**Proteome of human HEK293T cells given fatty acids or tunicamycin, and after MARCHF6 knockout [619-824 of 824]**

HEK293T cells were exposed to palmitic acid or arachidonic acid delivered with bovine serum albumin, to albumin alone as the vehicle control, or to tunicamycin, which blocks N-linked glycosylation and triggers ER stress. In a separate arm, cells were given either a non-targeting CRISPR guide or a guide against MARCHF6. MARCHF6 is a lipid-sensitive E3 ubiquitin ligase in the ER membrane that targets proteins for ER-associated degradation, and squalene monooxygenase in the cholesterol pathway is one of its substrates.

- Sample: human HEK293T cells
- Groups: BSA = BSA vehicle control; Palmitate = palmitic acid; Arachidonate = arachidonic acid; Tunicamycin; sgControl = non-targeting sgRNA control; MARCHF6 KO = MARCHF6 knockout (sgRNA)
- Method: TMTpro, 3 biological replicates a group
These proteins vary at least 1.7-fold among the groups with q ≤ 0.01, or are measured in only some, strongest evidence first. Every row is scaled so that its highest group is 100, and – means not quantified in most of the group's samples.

| symbol | description | BSA | Palmitate | Arachidonate | Tunicamycin | sgControl | MARCHF6 KO |
| --- | --- | --- | --- | --- | --- | --- | --- |
| UBE2M | NEDD8-conjugating enzyme Ubc12 | 55 | 62 | 75 | 55 | 100 | 94 |
| PPP4R3A | Serine/threonine-protein phosphatase 4 regulatory subunit 3A | 58 | 100 | 73 | 61 | 49 | 48 |
| GPRC5A | Retinoic acid-induced protein 3 | 80 | 71 | 58 | 90 | 100 | 65 |
| GGA1 | ADP-ribosylation factor-binding protein GGA1 | 56 | 88 | 81 | 72 | 98 | 100 |
| SRSF1 | Serine/arginine-rich-splicing factor 1 | 76 | 100 | 70 | 63 | 37 | 68 |
| FANCD2 | Fanconi anemia group D2 protein | 76 | 54 | 74 | 67 | 100 | 97 |
| RIDA | 2-iminobutanoate/2-iminopropanoate deaminase | 93 | 54 | 99 | 100 | 91 | 92 |
| CLSTN1 | Calsyntenin-1 | 68 | 100 | 66 | 69 | 58 | 59 |
| AHCY | Adenosylhomocysteinase | 56 | 100 | 65 | 51 | 55 | 61 |
| YARS1 | Tyrosine--tRNA ligase, cytoplasmic | 57 | 100 | 69 | 71 | 69 | 61 |
| SMTN | Smoothelin | 49 | 50 | 76 | 47 | 100 | 93 |
| MFSD6 | Major facilitator superfamily domain-containing protein 6 | 79 | 100 | 70 | 99 | 94 | 58 |
| SLC25A17 | Peroxisomal membrane protein PMP34 | 89 | 57 | 100 | 91 | 76 | 87 |
| MBD3 | Methyl-CpG binding domain protein 3, isoform CRA_b | 55 | 65 | 54 | 51 | 92 | 100 |
| NECAP2 | Adaptin ear-binding coat-associated protein 2 | 56 | 59 | 72 | 63 | 83 | 100 |
| RABGEF1 | Rab5 GDP/GTP exchange factor | 53 | 100 | 72 | 75 | 73 | 67 |
| CMTM6 | CKLF-like MARVEL transmembrane domain-containing protein 6 | 70 | 100 | 73 | 59 | 68 | 52 |
| STMN2 | Stathmin | 63 | 100 | 57 | 68 | 75 | 62 |
| COIL | Coilin | 44 | 75 | 76 | 54 | 100 | 55 |
| ARHGAP18 | Rho GTPase-activating protein 18 | 58 | 46 | 61 | 68 | 100 | 95 |
| MCM3 | DNA replication licensing factor MCM3 | 62 | 100 | 64 | 62 | 63 | 50 |
| DCXR | L-xylulose reductase | 67 | 100 | 66 | 60 | 63 | 50 |
| VAMP2 | Vesicle-associated membrane protein 2 | 81 | 100 | 81 | 87 | 78 | 53 |
| CBX4 | E3 SUMO-protein ligase CBX4 | 100 | 60 | 48 | 65 | 63 | 54 |
| SFSWAP | Splicing factor, suppressor of white-apricot homolog | 51 | 100 | 62 | 61 | 53 | 52 |
| RIOK2 | Serine/threonine-protein kinase RIO2 | 74 | 87 | 56 | 80 | 100 | 83 |
| LIN28B | Protein lin-28 homolog B | 90 | 49 | 90 | 87 | 87 | 100 |
| EDC3 | Enhancer of mRNA-decapping protein 3 | 61 | 52 | 57 | 69 | 100 | 78 |
| TDRD7 | Tudor domain-containing protein 7 | 44 | 62 | 77 | 58 | 100 | 85 |
| CCT5 | T-complex protein 1 subunit epsilon | 60 | 82 | 57 | 62 | 100 | 77 |
| RNH1 | Ribonuclease inhibitor | 63 | 63 | 55 | 63 | 100 | 89 |
| SEPTIN8 | Septin-8 | 54 | 81 | 62 | 61 | 100 | 83 |
| FAF1 | FAS-associated factor 1 | 56 | 58 | 62 | 62 | 100 | 95 |
| OGG1 | N-glycosylase/DNA lyase | 74 | 100 | 70 | 80 | 69 | 55 |
| PLS3 | Plastin-3 | 51 | 100 | 66 | 59 | 76 | 70 |
| GAPDH | Glyceraldehyde-3-phosphate dehydrogenase | 47 | 100 | 42 | 43 | 54 | 47 |
| BPNT1 | 3'(2'),5'-bisphosphate nucleotidase 1 | 55 | 62 | 55 | 54 | 100 | 96 |
| RPS24 | 40S ribosomal protein S24 | 100 | 80 | 77 | 80 | 54 | 66 |
| TBX3 | T-box transcription factor TBX3 | 64 | 100 | 65 | 56 | 48 | 44 |
| CDC27 | Cell division cycle protein 27 homolog | 53 | 100 | 74 | 68 | 74 | 59 |
| COPS8 | COP9 signalosome complex subunit 8 | 57 | 100 | 47 | 59 | 70 | 66 |
| SPR | Sepiapterin reductase | 55 | 47 | 56 | 64 | 99 | 100 |
| MLX | Max-like protein X | 82 | 55 | 83 | 78 | 97 | 100 |
| RPS8 | Small ribosomal subunit protein eS8 | 100 | 79 | 79 | 78 | 56 | 69 |
| BMP6 | Bone morphogenetic protein 6 | 96 | 53 | 90 | 100 | 86 | 96 |
| GLRX3 | Glutaredoxin-3 | 54 | 71 | 71 | 66 | 100 | 88 |
| PLEKHA3 | Pleckstrin homology domain-containing family A member 3 | 87 | 96 | 57 | 75 | 100 | 98 |
| COG5 | Conserved oligomeric Golgi complex subunit 5 | 37 | 100 | 55 | 38 | 53 | 40 |
| SRSF6 | Serine/arginine-rich splicing factor 6 | 87 | 100 | 80 | 68 | 43 | 67 |
| AGAP3 | Arf-GAP with GTPase, ANK repeat and PH domain-containing protein 3 | 67 | 100 | 92 | 71 | 69 | 58 |
| ORC3 | Origin recognition complex subunit 3 | 100 | 44 | 44 | 90 | 86 | 62 |
| ELOVL1 | Very long chain fatty acid elongase 1 | 91 | 52 | 100 | 94 | 84 | 92 |
| DCP2 | m7GpppN-mRNA hydrolase | 68 | 100 | 83 | 76 | 68 | 57 |
| CPSF7 | Cleavage and polyadenylation specificity factor subunit 7 | 57 | 100 | 60 | 67 | 65 | 55 |
| UBA52 | Ubiquitin-ribosomal protein eL40 fusion protein | 70 | 55 | 66 | 63 | 80 | 100 |
| PRDX2 | Peroxiredoxin-2 | 49 | 100 | 46 | 47 | 50 | 52 |
| DIABLO | Diablo IAP-binding mitochondrial protein | 70 | 51 | 86 | 71 | 75 | 100 |
| NAA25 | N-alpha-acetyltransferase 25, NatB auxiliary subunit | 76 | 100 | 75 | 70 | 68 | 54 |
| FARSB | Phenylalanine--tRNA ligase beta subunit | 100 | 79 | 97 | 94 | 52 | 71 |
| TRUB1 | Pseudouridylate synthase TRUB1 | 62 | 57 | 65 | 73 | 100 | 93 |
| COA4 | Cytochrome c oxidase assembly factor 4 homolog, mitochondrial | 80 | 40 | 86 | 76 | 45 | 100 |
| ENO1 | Alpha-enolase | 53 | 100 | 39 | 47 | 64 | 62 |
| ITM2C | Integral membrane protein 2C | 59 | 100 | 50 | 47 | 52 | 45 |
| IRF2BP1 | Interferon regulatory factor 2-binding protein 1 | 63 | 51 | 67 | 54 | 100 | 98 |
| PRKAG1 | 5'-AMP-activated protein kinase subunit gamma-1 | 56 | 62 | 58 | 59 | 92 | 100 |
| ITGA2 | Integrin alpha-2 | 55 | 100 | 49 | 71 | 61 | 39 |
| MTCL1 | Microtubule cross-linking factor 1 | 100 | 65 | 72 | 77 | 48 | 71 |
| HECTD1 | E3 ubiquitin-protein ligase HECTD1 | 54 | 63 | 71 | 62 | 100 | 84 |
| TEDC1 | Tubulin epsilon and delta complex protein 1 | 66 | 100 | 57 | 79 | 99 | 70 |
| CIAPIN1 | Anamorsin | 51 | 100 | 67 | 57 | 86 | 71 |
| CWF19L2 | CWF19-like protein 2 | 62 | 100 | 68 | 70 | 76 | 56 |
| ARMC6 | Armadillo repeat-containing protein 6 | 61 | 51 | 58 | 58 | 100 | 89 |
| IQGAP1 | Ras GTPase-activating-like protein IQGAP1 | 53 | 100 | 71 | 64 | 63 | 62 |
| COG8 | Conserved oligomeric Golgi complex subunit 8 | 57 | 100 | 72 | 52 | 77 | 82 |
| CTPS1 | CTP synthase 1 | 57 | 74 | 58 | 61 | 100 | 78 |
| UBXN7 | UBX domain-containing protein 7 | 56 | 70 | 84 | 62 | 100 | 95 |
| YY1 | Transcriptional repressor protein YY1 | 75 | 100 | 63 | 78 | 59 | 47 |
| IRF3 | Interferon regulatory factor 3 | 72 | 100 | 71 | 65 | 51 | 48 |
| SSX2IP | Afadin- and alpha-actinin-binding protein | 70 | 100 | 77 | 68 | 80 | 57 |
| POLDIP3 | Polymerase delta-interacting protein 3 | 75 | 100 | 69 | 73 | 70 | 55 |
| INF2 | Inverted formin-2 | 60 | 56 | 85 | 60 | 100 | 96 |
| UBE2E1 | Ubiquitin-conjugating enzyme E2 E1 | 59 | 64 | 76 | 57 | 96 | 100 |
| GNG5 | Guanine nucleotide-binding protein G(I)/G(S)/G(O) subunit gamma-5 | 97 | 92 | 85 | 100 | 55 | 77 |
| CETN2 | Centrin-2 | 44 | 100 | 47 | 44 | 56 | 48 |
| TNFRSF10B | Tumor necrosis factor receptor superfamily member 10B | 65 | 100 | 58 | 57 | 64 | 58 |
| COPS3 | COP9 signalosome complex subunit 3 | 52 | 60 | 64 | 69 | 100 | 97 |
| GFPT2 | Glutamine--fructose-6-phosphate aminotransferase [isomerizing] 2 | 58 | 100 | 73 | 49 | 79 | 84 |
| SNRNP48 | U11/U12 small nuclear ribonucleoprotein 48 kDa protein | 74 | 100 | 75 | 68 | 66 | 55 |
| DKC1 | H/ACA ribonucleoprotein complex subunit DKC1 | 54 | 100 | 78 | 59 | 92 | 59 |
| SLC19A1 | Reduced folate transporter | 66 | 100 | 60 | 64 | 60 | 57 |
| CCDC77 | Coiled-coil domain-containing protein 77 | 76 | 100 | 80 | 65 | 66 | 51 |
| NDRG1 | Protein NDRG1 | 72 | 100 | 69 | 68 | 64 | 55 |
| UXT | Protein UXT | 55 | 57 | 69 | 47 | 100 | 91 |
| RXRG | Retinoic acid receptor RXR-gamma | 55 | 76 | 58 | 67 | 100 | 81 |
| TCOF1 | Treacle protein | 79 | 100 | 65 | 65 | 69 | 53 |
| NIBAN2 | Protein Niban 2 | 54 | 75 | 59 | 64 | 97 | 100 |
| FSAF1 | 40S small subunit processome assembly factor 1 | 100 | 85 | 76 | 81 | 69 | 54 |
| RPS23 | Small ribosomal subunit protein uS12 | 100 | 70 | 87 | 86 | 57 | 79 |
| MRPL42 | Large ribosomal subunit protein mL42 | 76 | 100 | 74 | 68 | 60 | 54 |
| VPS25 | Vacuolar protein-sorting-associated protein 25 | 55 | 59 | 68 | 59 | 100 | 91 |
| ANXA4 | Annexin A4 | 54 | 100 | 47 | 55 | 53 | 50 |
| NFATC2IP | NFATC2-interacting protein | 57 | 58 | 63 | 73 | 100 | 99 |
| TIPRL | TIP41-like protein | 68 | 65 | 50 | 58 | 85 | 100 |
| ESS2 | Splicing factor ESS-2 homolog | 100 | 98 | 95 | 90 | 81 | 53 |
| CCM2 | Cerebral cavernous malformations 2 protein | 67 | 100 | 53 | 84 | 91 | 60 |
| PPP2R5D | Serine/threonine-protein phosphatase 2A 56 kDa regulatory subunit | 57 | 64 | 68 | 59 | 90 | 100 |
| HSBP1 | Heat shock factor-binding protein 1 | 57 | 100 | 70 | 57 | 69 | 65 |
| EXOC8 | Exocyst complex component 8 | 65 | 51 | 75 | 56 | 100 | 86 |
| NFU1 | NFU1 iron-sulfur cluster scaffold homolog, mitochondrial | 72 | 46 | 75 | 62 | 83 | 100 |
| GPATCH4 | G patch domain-containing protein 4 | 100 | 72 | 53 | 61 | 78 | 68 |
| KCTD15 | BTB/POZ domain-containing protein KCTD15 | 65 | 100 | 80 | 69 | 61 | 54 |
| UBE2E3 | Ubiquitin-conjugating enzyme E2 E3 | 47 | 49 | 76 | 79 | 96 | 100 |
| CEP43 | Centrosomal protein 43 | 52 | 100 | 60 | 59 | 69 | 69 |
| CCDC50 | Coiled-coil domain-containing protein 50 | 63 | 100 | 79 | 74 | 65 | 54 |
| CDC16 | Cell division cycle protein 16 homolog | 51 | 100 | 74 | 69 | 68 | 61 |
| TMA7 | Translation machinery-associated protein 7 | 95 | 81 | 51 | 100 | 52 | 46 |
| RNF149 | E3 ubiquitin-protein ligase RNF149 | 50 | 100 | 61 | 59 | 56 | 44 |
| TXNL4B | Thioredoxin-like protein 4B | 63 | 100 | 65 | 78 | 71 | 57 |
| RAB43 | Ras-related protein Rab-43 | 72 | 55 | 65 | 84 | 100 | 72 |
| CCDC59 | Thyroid transcription factor 1-associated protein 26 | 100 | 61 | 58 | 62 | 59 | 55 |
| KIRREL1 | Kin of IRRE-like protein 1 | 62 | 100 | 57 | 68 | 71 | 56 |
| PSME1 | Proteasome activator complex subunit 1 | 62 | 53 | 78 | 61 | 94 | 100 |
| PRDX1 | Peroxiredoxin-1 | 54 | 100 | 51 | 54 | 71 | 65 |
| REPS1 | RalBP1-associated Eps domain-containing protein 1 | 54 | 100 | 67 | 57 | 67 | 56 |
| RNMT | mRNA cap guanine-N(7) methyltransferase | 73 | 100 | 70 | 79 | 65 | 58 |
| SMURF2 | E3 ubiquitin-protein ligase SMURF2 | 67 | 100 | 90 | 73 | 59 | 54 |
| ZCCHC9 | Zinc finger CCHC domain-containing protein 9 | 100 | 62 | 54 | 67 | 60 | 53 |
| SF3A3 | Splicing factor 3A subunit 3 | 55 | 93 | 78 | 65 | 100 | 80 |
| RRN3 | RNA polymerase I-specific transcription initiation factor RRN3 | 55 | 57 | 61 | 48 | 100 | 75 |
| PEBP1 | Phosphatidylethanolamine-binding protein 1 | 53 | 100 | 46 | 52 | 67 | 54 |
| PDAP1 | 28 kDa heat- and acid-stable phosphoprotein | 74 | 100 | 85 | 74 | 55 | 66 |
| RBM17 | Splicing factor 45 | 57 | 100 | 69 | 75 | 75 | 72 |
| CDC42BPA | Serine/threonine-protein kinase MRCK alpha | 64 | 100 | 54 | 64 | 79 | 68 |
| WASHC2A | WASH complex subunit 2A | 75 | 100 | 70 | 72 | 66 | 57 |
| CEP85L | Centrosomal protein of 85 kDa-like | 92 | 51 | 90 | 84 | 69 | 100 |
| RECQL4 | ATP-dependent DNA helicase Q4 | 100 | 57 | 79 | 82 | 85 | 87 |
| PLAT | Tissue-type plasminogen activator | 89 | 100 | 75 | 51 | 54 | 54 |
| HSPA4 | Heat shock 70 kDa protein 4 | 58 | 100 | 56 | 59 | 68 | 79 |
| HSPBP1 | Hsp70-binding protein 1 | 62 | 44 | 74 | 75 | 100 | 85 |
| SEC24A | Protein transport protein Sec24A | 80 | 100 | 49 | 68 | 85 | 74 |
| POLR2H | DNA-directed RNA polymerases I, II, and III subunit RPABC3 | 87 | 100 | 65 | 79 | 67 | 57 |
| ANXA6 | Annexin A6 | 57 | 100 | 68 | 67 | 76 | 82 |
| ATG3 | Ubiquitin-like-conjugating enzyme ATG3 | 49 | 50 | 51 | 53 | 90 | 100 |
| GULP1 | PTB domain-containing engulfment adapter protein 1 | 53 | 100 | 73 | 54 | 64 | 48 |
| HGS | Hepatocyte growth factor-regulated tyrosine kinase substrate | 57 | 100 | 63 | 62 | 81 | 74 |
| CERCAM | Inactive glycosyltransferase 25 family member 3 | 100 | 55 | 98 | 87 | 69 | 84 |
| HAUS5 | HAUS augmin-like complex subunit 5 | 57 | 56 | 65 | 65 | 100 | 87 |
| RNF213 | E3 ubiquitin-protein ligase RNF213 | 75 | 59 | 76 | 57 | 100 | 86 |
| RPL7L1 | 60S ribosomal protein L7-like 1 | 75 | 100 | 76 | 87 | 74 | 57 |
| ARHGDIA | Rho GDP-dissociation inhibitor 1 | 63 | 100 | 61 | 49 | 63 | 49 |
| SERPINI1 | Neuroserpin | 74 | 51 | 82 | 65 | 70 | 100 |
| CCNT2 | Cyclin-T2 | 99 | 65 | 50 | 100 | 73 | 55 |
| KPNA3 | Importin subunit alpha-4 | 64 | 51 | 65 | 56 | 100 | 94 |
| UBE2Q1 | Ubiquitin-conjugating enzyme E2 Q1 | 55 | 76 | 74 | 75 | 100 | 89 |
| DLD | Dihydrolipoyl dehydrogenase | 99 | 54 | 100 | 95 | 49 | 97 |
| MERTK | Tyrosine-protein kinase Mer | 74 | 100 | 50 | 72 | 73 | 51 |
| MICA | MHC class I polypeptide-related sequence A | 82 | 55 | 74 | 85 | 100 | 70 |
| FAM136A | Protein FAM136A | 94 | 49 | 100 | 90 | 59 | 100 |
| BTAF1 | TATA-binding protein-associated factor 172 | 50 | 60 | 65 | 63 | 100 | 83 |
| RICTOR | Rapamycin-insensitive companion of mTOR | 56 | 100 | 66 | 75 | 93 | 83 |
| CTDSP1 | Carboxy-terminal domain RNA polymerase II polypeptide A small phosphatase 1 | 72 | 100 | 68 | 71 | 68 | 57 |
| CDC123 | Translation initiation factor eIF2 assembly protein | 69 | 66 | 71 | 58 | 100 | 91 |
| SLC9A3R2 | Na(+)/H(+) exchange regulatory cofactor NHE-RF2 | 95 | 99 | 81 | 100 | 89 | 57 |
| CCAR1 | Cell division cycle and apoptosis regulator protein 1 | 58 | 100 | 75 | 57 | 49 | 64 |
| GGA3 | ADP-ribosylation factor-binding protein GGA3 | 57 | 89 | 82 | 69 | 100 | 88 |
| ZSCAN26 | Zinc finger and SCAN domain-containing protein 26 | 100 | 83 | 67 | 83 | 69 | 52 |
| TBC1D9B | TBC1 domain family member 9B | 50 | 55 | 55 | 67 | 100 | 77 |
| EEA1 | Early endosome antigen 1 | 67 | 100 | 54 | 75 | 74 | 59 |
| HMGB2 | High mobility group protein B2 | 100 | 73 | 48 | 88 | 72 | 54 |
| MRPS25 | Small ribosomal subunit protein mS25 | 87 | 50 | 92 | 86 | 55 | 100 |
| FREM2 | FRAS1-related extracellular matrix protein 2 | 66 | 85 | 73 | 100 | 77 | 57 |
| MRM3 | rRNA methyltransferase 3, mitochondrial | 89 | 56 | 100 | 82 | 59 | 93 |
| SLC30A1 | Proton-coupled zinc antiporter SLC30A1 | 62 | 100 | 58 | 60 | 57 | 53 |
| GCDH | Glutaryl-CoA dehydrogenase, mitochondrial | 76 | 55 | 74 | 70 | 100 | 93 |
| MAP2K6 | Dual specificity mitogen-activated protein kinase kinase 6 | 53 | 56 | 59 | 50 | 100 | 99 |
| STK10 | Serine/threonine-protein kinase 10 | 100 | 98 | 51 | 76 | 93 | 64 |
| MRPS18B | 28S ribosomal protein S18b, mitochondrial | 56 | 57 | 100 | 73 | 56 | 64 |
| SLC12A7 | Solute carrier family 12 member 7 | 85 | 100 | 93 | 86 | 82 | 57 |
| WDHD1 | WD repeat and HMG-box DNA-binding protein 1 | 56 | 73 | 100 | 68 | 81 | 91 |
| C19orf53 | Leydig cell tumor 10 kDa protein homolog | 100 | 62 | 51 | 64 | 68 | 64 |
| CD2AP | CD2-associated protein | 65 | 100 | 68 | 72 | 56 | 62 |
| NOLC1 | Nucleolar and coiled-body phosphoprotein 1 | 57 | 94 | 81 | 60 | 100 | 61 |
| COX4I1 | Cytochrome c oxidase subunit 4 isoform 1, mitochondrial | 91 | 51 | 100 | 87 | 59 | 91 |
| SEPTIN6 | Septin-6 | 57 | 78 | 64 | 71 | 100 | 91 |
| POLD1 | DNA polymerase | 61 | 56 | 71 | 56 | 100 | 79 |
| ACTN4 | Alpha-actinin-4 | 54 | 100 | 60 | 66 | 91 | 84 |
| CPM | Carboxypeptidase M | 59 | 100 | 63 | 78 | 63 | 56 |
| XRCC4 | DNA repair protein XRCC4 | 77 | 66 | 81 | 100 | 58 | 75 |
| OGFR | Opioid growth factor receptor | 100 | 64 | 51 | 84 | 85 | 68 |
| NOM1 | Nucleolar MIF4G domain-containing protein 1 | 86 | 100 | 55 | 73 | 97 | 91 |
| TFAM | Transcription factor A, mitochondrial | 98 | 53 | 96 | 79 | 52 | 100 |
| PTK2 | Focal adhesion kinase 1 | 61 | 55 | 88 | 62 | 84 | 100 |
| PLEKHH3 | Pleckstrin homology domain-containing family H member 3 | 66 | 100 | 57 | 70 | 76 | 53 |
| CTR9 | RNA polymerase-associated protein CTR9 homolog | 69 | 100 | 64 | 72 | 72 | 57 |
| CEP41 | Centrosomal protein of 41 kDa | 55 | 65 | 62 | 66 | 100 | 87 |
| SRRM2 | Serine/arginine repetitive matrix protein 2 | 80 | 100 | 86 | 69 | 57 | 79 |
| ACTA1 | Actin, alpha skeletal muscle | 54 | 100 | 62 | 62 | 86 | 88 |
| TPM4 | Tropomyosin alpha-4 chain | 56 | 100 | 55 | 63 | 74 | 74 |
| PAM16 | Mitochondrial import inner membrane translocase subunit TIM16 | 98 | 68 | 100 | 83 | 54 | 90 |
| TIMM17B | Mitochondrial import inner membrane translocase subunit Tim17-B | 85 | 56 | 84 | 84 | 69 | 100 |
| ARMH3 | Armadillo-like helical domain-containing protein 3 | 55 | 82 | 60 | 62 | 100 | 87 |
| SLC35F6 | Solute carrier family 35 member F6 | 73 | 100 | 67 | 67 | 82 | 57 |
| RABEP1 | Rab GTPase-binding effector protein 1 | 60 | 68 | 57 | 63 | 100 | 84 |
| AKAP17A | A-kinase anchor protein 17A | 61 | 100 | 57 | 72 | 94 | 75 |
| ZNF121 | Zinc finger protein 121 | 100 | 81 | 69 | 68 | 70 | 56 |
| WRAP53 | Telomerase Cajal body protein 1 | 57 | 78 | 94 | 62 | 100 | 63 |